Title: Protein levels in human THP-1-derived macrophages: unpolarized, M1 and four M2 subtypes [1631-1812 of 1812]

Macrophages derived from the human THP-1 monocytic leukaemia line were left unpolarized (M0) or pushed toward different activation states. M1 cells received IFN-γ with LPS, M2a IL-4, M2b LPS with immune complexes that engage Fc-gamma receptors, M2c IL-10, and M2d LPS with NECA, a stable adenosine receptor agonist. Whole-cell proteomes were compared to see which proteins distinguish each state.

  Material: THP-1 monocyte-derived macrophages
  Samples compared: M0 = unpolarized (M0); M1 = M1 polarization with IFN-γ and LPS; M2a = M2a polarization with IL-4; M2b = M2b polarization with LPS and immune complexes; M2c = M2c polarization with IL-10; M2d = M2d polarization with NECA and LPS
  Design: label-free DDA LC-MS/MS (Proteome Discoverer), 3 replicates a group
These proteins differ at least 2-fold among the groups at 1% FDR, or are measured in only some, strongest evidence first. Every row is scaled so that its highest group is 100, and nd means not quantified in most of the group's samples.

gene,protein,M0,M1,M2a,M2b,M2c,M2d
ALG2,"Alpha-1,3/1,6-mannosyltransferase ALG2",41,53,35,80,58,100
MRPS18C,Small ribosomal subunit protein bS18m,nd,34,100,76,93,50
AKAP8L,A-kinase anchor protein 8-like,57,56,32,91,47,100
GPAA1,GPI-anchor transamidase component GPAA1,91,40,100,44,80,45
PIR,Pirin,66,91,67,100,41,68
OSBPL9,Oxysterol-binding protein-related protein 9,80,36,56,40,100,50
MEF2C,Myocyte-specific enhancer factor 2C,nd,35,51,nd,100,58
DBR1,Lariat debranching enzyme,100,39,53,32,33,29
ZC3H15,Zinc finger CCCH domain-containing protein 15,100,39,57,56,62,55
PRAG1,Inactive tyrosine-protein kinase PRAG1,42,66,100,44,48,53
ARF6,ADP-ribosylation factor 6,47,100,40,86,61,70
MPP1,55 kDa erythrocyte membrane protein,60,77,100,92,41,56
CHD4,Chromodomain-helicase-DNA-binding protein 4,100,48,61,52,60,51
ACOT8,Acyl-coenzyme A thioesterase 8,100,55,66,36,64,47
CEBPA,CCAAT/enhancer-binding protein alpha,100,48,30,nd,nd,nd
ARMC10,Armadillo repeat-containing protein 10,32,74,93,81,100,78
RAB6A,Ras-related protein Rab-6A,50,100,59,72,82,71
CHMP3,Charged multivesicular body protein 3,46,91,86,100,83,99
WDR7,WD repeat-containing protein 7,35,nd,nd,100,nd,nd
CLPX,"ATP-dependent clpX-like chaperone, mitochondrial",100,39,75,88,68,93
KDM2B,Lysine-specific demethylase 2B,45,100,nd,42,nd,30
DNMT3A,DNA (cytosine-5)-methyltransferase 3A,50,66,90,100,61,75
STRN,Striatin,41,58,64,85,100,88
PURB,Transcriptional regulator protein Pur-beta,46,88,71,85,100,95
PPP1R7,Protein phosphatase 1 regulatory subunit 7,75,59,100,67,56,49
CTCF,Transcriptional repressor CTCF,100,55,44,59,36,56
SLC20A1,Sodium-dependent phosphate transporter 1,45,58,100,51,87,63
ABR,Active breakpoint cluster region-related protein,47,51,68,84,57,100
DENND4B,DENN domain-containing protein 4B,58,80,100,67,81,40
COG3,Conserved oligomeric Golgi complex subunit 3,36,44,37,100,35,81
AGA,N(4)-(beta-N-acetylglucosaminyl)-L-asparaginase,46,91,100,69,87,88
ZFAND6,AN1-type zinc finger protein 6,42,nd,31,79,nd,100
CHMP4A,Charged multivesicular body protein 4a,100,80,80,51,70,46
GAMT,Guanidinoacetate N-methyltransferase,82,59,100,52,84,41
GNAQ,Guanine nucleotide-binding protein G(q) subunit alpha,100,81,63,46,76,77
FOXK1,Forkhead box protein K1,100,46,77,46,65,36
ANP32E,Acidic leucine-rich nuclear phosphoprotein 32 family member E,98,100,67,53,59,49
EXOC6,Exocyst complex component 6,45,100,81,68,59,66
NHLRC2,NHL repeat-containing protein 2,100,49,38,38,43,40
GNG10,Guanine nucleotide-binding protein G(I)/G(S)/G(O) subunit gamma-10,87,89,46,90,91,100
DGKZ,Diacylglycerol kinase zeta,71,47,93,50,100,48
WBP2,WW domain-binding protein 2,49,68,62,90,88,100
CD300A,CMRF35-like molecule 8,45,40,100,44,92,48
MRPL17,Large ribosomal subunit protein bL17m,100,42,52,61,58,60
YIPF3,Protein YIPF3,100,35,49,37,80,66
SUPT5H,Transcription elongation factor SPT5,57,50,100,62,56,44
PRRC2C,Protein PRRC2C,100,50,69,90,74,78
WBP11,WW domain-binding protein 11,100,84,65,47,46,35
GNPDA2,Glucosamine-6-phosphate deaminase 2,60,95,37,42,39,100
DEF6,Differentially expressed in FDCP 6 homolog,100,41,78,55,93,53
CISD2,CDGSH iron-sulfur domain-containing protein 2,100,61,54,55,46,46
EMG1,Ribosomal RNA small subunit methyltransferase NEP1,100,51,36,45,52,44
EXOSC1,Exosome complex component CSL4,100,56,40,45,52,42
CASP8,Caspase-8,39,100,56,46,74,58
CUX1,Protein CASP,43,35,68,100,100,93
TIMM10,Mitochondrial import inner membrane translocase subunit Tim10,40,48,83,65,100,96
ARPC4,Actin-related protein 2/3 complex subunit 4,48,82,72,100,84,76
PGGT1B,Geranylgeranyl transferase type-1 subunit beta,59,38,100,61,95,68
MDN1,Midasin,49,73,98,72,100,89
PIK3R4,Phosphoinositide 3-kinase regulatory subunit 4,39,72,45,76,67,100
CDC73,Parafibromin,79,58,45,100,58,70
CPOX,"Oxygen-dependent coproporphyrinogen-III oxidase, mitochondrial",100,43,49,56,67,80
HTATSF1,17S U2 SnRNP complex component HTATSF1,100,51,52,48,48,46
PPP1CC,Serine/threonine-protein phosphatase PP1-gamma catalytic subunit,100,83,45,55,34,38
HEXA,Beta-hexosaminidase subunit alpha,100,39,67,69,87,58
SRSF9,Serine/arginine-rich splicing factor 9,100,66,75,75,71,47
ERLIN1,Erlin-1,100,78,45,52,54,51
TRAPPC11,Trafficking protein particle complex subunit 11,34,37,72,67,58,100
AAGAB,Alpha- and gamma-adaptin-binding protein p34,98,52,83,100,69,35
TOX4,TOX high mobility group box family member 4,47,50,99,77,84,100
GLTP,Glycolipid transfer protein,49,71,56,87,63,100
PEF1,Peflin,41,93,100,98,82,100
CZIB,CXXC motif containing zinc binding protein,100,62,39,40,56,64
NECAP2,Adaptin ear-binding coat-associated protein 2,47,95,79,98,100,94
STING1,Stimulator of interferon genes protein,86,100,53,56,88,42
APOBR,Apolipoprotein B receptor,43,61,100,72,80,60
PTPN23,Tyrosine-protein phosphatase non-receptor type 23,38,96,82,87,92,100
API5,Apoptosis inhibitor 5,100,71,61,49,75,52
CARS2,"Probable cysteine--tRNA ligase, mitochondrial",40,71,79,67,80,100
CCDC124,Coiled-coil domain-containing protein 124,51,43,81,77,72,100
ANP32B,Acidic leucine-rich nuclear phosphoprotein 32 family member B,100,74,55,52,58,46
AIMP2,Aminoacyl tRNA synthase complex-interacting multifunctional protein 2,100,42,59,35,37,41
NRBF2,Nuclear receptor-binding factor 2,98,100,86,79,39,44
KTI12,Protein KTI12 homolog,96,91,100,88,79,47
SSU72,RNA polymerase II subunit A C-terminal domain phosphatase SSU72,100,46,79,48,63,61
PGPEP1,Pyroglutamyl-peptidase 1,43,52,79,100,80,88
RAB5A,Ras-related protein Rab-5A,47,80,71,91,100,66
RIDA,2-iminobutanoate/2-iminopropanoate deaminase,100,64,55,53,35,43
PGM1,Phosphoglucomutase-1,100,97,61,46,46,93
GPAT3,Glycerol-3-phosphate acyltransferase 3,48,43,100,64,74,69
UNC45A,Protein unc-45 homolog A,45,68,57,72,90,100
PAIP1,Polyadenylate-binding protein-interacting protein 1,69,59,66,38,100,83
SPPL2A,Signal peptide peptidase-like 2A,55,66,49,91,53,100
RPA2,Replication protein A 32 kDa subunit,77,57,100,36,43,37
SLC29A3,Equilibrative nucleoside transporter 3,nd,73,100,nd,39,nd
CCDC6,Coiled-coil domain-containing protein 6,61,44,81,56,100,53
TRMT112,Multifunctional methyltransferase subunit TRM112-like protein,100,48,89,67,65,69
PHF6,PHD finger protein 6,100,40,44,47,36,47
JPT1,Jupiter microtubule associated homolog 1,100,53,58,45,57,49
PPIP5K2,Inositol hexakisphosphate and diphosphoinositol-pentakisphosphate kinase 2,72,37,100,79,72,60
STAM,Signal transducing adapter molecule 1,49,69,86,99,93,100
NUP37,Nucleoporin Nup37,100,42,57,68,77,85
MRPL58,Large ribosomal subunit protein mL62,100,83,68,68,43,79
PIP4K2B,Phosphatidylinositol 5-phosphate 4-kinase type-2 beta,39,47,77,100,84,80
NUP160,Nuclear pore complex protein Nup160,100,55,47,56,60,67
UBL4A,Ubiquitin-like protein 4A,97,41,76,85,100,86
PAFAH1B2,Platelet-activating factor acetylhydrolase IB subunit alpha2,44,79,81,86,60,100
NSMAF,Protein FAN,47,99,100,92,94,95
NELFB,Negative elongation factor B,47,76,84,77,100,94
GAK,Cyclin-G-associated kinase,50,49,55,100,64,59
SPG21,Maspardin,47,75,73,100,71,86
PRKRA,Interferon-inducible double-stranded RNA-dependent protein kinase activator A,75,45,59,71,100,65
HDAC2,Histone deacetylase 2,100,53,58,49,45,49
CRK,Adapter molecule crk,63,61,49,81,77,100
MIA2,Melanoma inhibitory activity protein 2,67,46,72,67,100,48
CMC1,COX assembly mitochondrial protein homolog,100,40,63,95,67,48
CRELD2,Protein disulfide isomerase CRELD2,82,56,100,54,84,42
CD58,Lymphocyte function-associated antigen 3,43,58,49,78,50,100
MT-ATP8,ATP synthase F(0) complex subunit 8,100,59,38,57,45,40
MVD,Diphosphomevalonate decarboxylase,38,58,90,84,72,100
SPTAN1,"Spectrin alpha chain, non-erythrocytic 1",100,56,65,44,69,45
BCAP29,B-cell receptor-associated protein 29,42,78,92,88,97,100
SIRPA,Tyrosine-protein phosphatase non-receptor type substrate 1,100,46,73,100,54,66
UBXN7,UBX domain-containing protein 7,100,64,59,41,60,43
WDR44,WD repeat-containing protein 44,44,95,100,90,78,87
PRKACA,cAMP-dependent protein kinase catalytic subunit alpha,49,63,82,89,90,100
CDKN1A,Cyclin-dependent kinase inhibitor 1,100,48,58,68,51,65
RDH11,Retinol dehydrogenase 11,45,48,75,83,84,100
RAD50,DNA repair protein RAD50,96,58,52,64,100,47
KDSR,3-ketodihydrosphingosine reductase,100,45,51,53,77,53
POLR2F,"DNA-directed RNA polymerases I, II, and III subunit RPABC2",100,46,80,69,77,82
NUP85,Nuclear pore complex protein Nup85,59,100,58,46,56,47
SLC25A22,Mitochondrial glutamate carrier 1,49,100,89,83,93,100
ARL8A,ADP-ribosylation factor-like protein 8A,65,50,50,100,57,82
NDUFA10,"NADH dehydrogenase [ubiquinone] 1 alpha subcomplex subunit 10, mitochondrial",100,47,64,67,44,61
STX5,Syntaxin-5,50,80,99,90,100,92
LRRC8A,Volume-regulated anion channel subunit LRRC8A,54,47,100,57,95,62
WDR33,pre-mRNA 3' end processing protein WDR33,100,43,73,62,86,55
MED23,Mediator of RNA polymerase II transcription subunit 23,100,nd,nd,71,47,51
EXOSC4,Exosome complex component RRP41,100,70,51,52,46,55
SDSL,Serine dehydratase-like,72,100,81,45,56,44
JUND,Transcription factor JunD,98,45,85,95,91,100
TREX1,Three-prime repair exonuclease 1,97,47,81,100,58,80
MRPL13,Large ribosomal subunit protein uL13m,56,45,100,87,87,88
XRCC1,DNA repair protein XRCC1,100,41,50,54,52,50
EDC3,Enhancer of mRNA-decapping protein 3,49,100,79,76,54,45
PPP2R5E,Serine/threonine-protein phosphatase 2A 56 kDa regulatory subunit epsilon isoform,43,86,43,100,83,99
CPVL,Probable serine carboxypeptidase CPVL,85,50,66,83,100,72
PNOC,Prepronociceptin,nd,nd,100,nd,46,nd
FAM177A1,Protein FAM177A1,49,74,100,64,60,62
IFT25,Intraflagellar transport protein 25 homolog,91,100,48,71,80,68
POLE3,DNA polymerase epsilon subunit 3,100,50,57,48,55,43
HSPA14,Heat shock 70 kDa protein 14,100,47,69,63,60,56
OGT,UDP-N-acetylglucosamine--peptide N-acetylglucosaminyltransferase 110 kDa subunit,72,50,100,67,93,64
SMIM20,Small integral membrane protein 20,100,42,63,74,64,57
DNAJC2,DnaJ homolog subfamily C member 2,83,48,69,100,96,74
PPFIA1,Liprin-alpha-1,50,48,52,44,75,100
U2AF1,Splicing factor U2AF 35 kDa subunit,100,71,65,45,60,52
YES1,Tyrosine-protein kinase Yes,100,42,61,61,44,81
BNIP2,BCL2/adenovirus E1B 19 kDa protein-interacting protein 2,100,67,49,42,70,75
TRIP6,Thyroid receptor-interacting protein 6,100,48,50,54,56,52
VPS26C,Vacuolar protein sorting-associated protein 26C,100,77,45,56,88,73
CDK5,Cyclin-dependent kinase 5,78,47,100,60,93,47
KDM3B,Lysine-specific demethylase 3B,100,49,72,64,59,62
RLF,Zinc finger protein Rlf,73,100,47,62,63,87
PRCC,Proline-rich protein PRCC,100,55,45,82,49,52
SCYL1,N-terminal kinase-like protein,100,79,60,65,50,47
ARRDC1,Arrestin domain-containing protein 1,nd,84,70,nd,50,100
TIA1,Cytotoxic granule associated RNA binding protein TIA1,100,76,53,51,55,47
UBE2J1,Ubiquitin-conjugating enzyme E2 J1,100,48,75,51,55,77
SSR3,Translocon-associated protein subunit gamma,70,51,100,58,96,50
ABCF3,ATP-binding cassette sub-family F member 3,71,49,100,78,92,66
CD9,CD9 antigen,49,62,100,56,84,60
TFG,Protein TFG,79,100,66,64,50,49
HSPA13,Heat shock 70 kDa protein 13,100,48,77,70,76,63
UBE2Z,Ubiquitin-conjugating enzyme E2 Z,72,100,60,83,48,71
NCK1,SH2/SH3 adapter protein NCK1,100,57,73,56,96,49
AK2,"Adenylate kinase 2, mitochondrial",88,100,66,59,49,66
DDX39A,ATP-dependent RNA helicase DDX39A,57,68,100,53,49,52
CWC22,Pre-mRNA-splicing factor CWC22 homolog,100,49,77,79,68,73
NLRC3,NLR family CARD domain-containing protein 3,nd,63,100,83,93,71
CXCL10,C-X-C motif chemokine 10,nd,100,nd,nd,nd,nd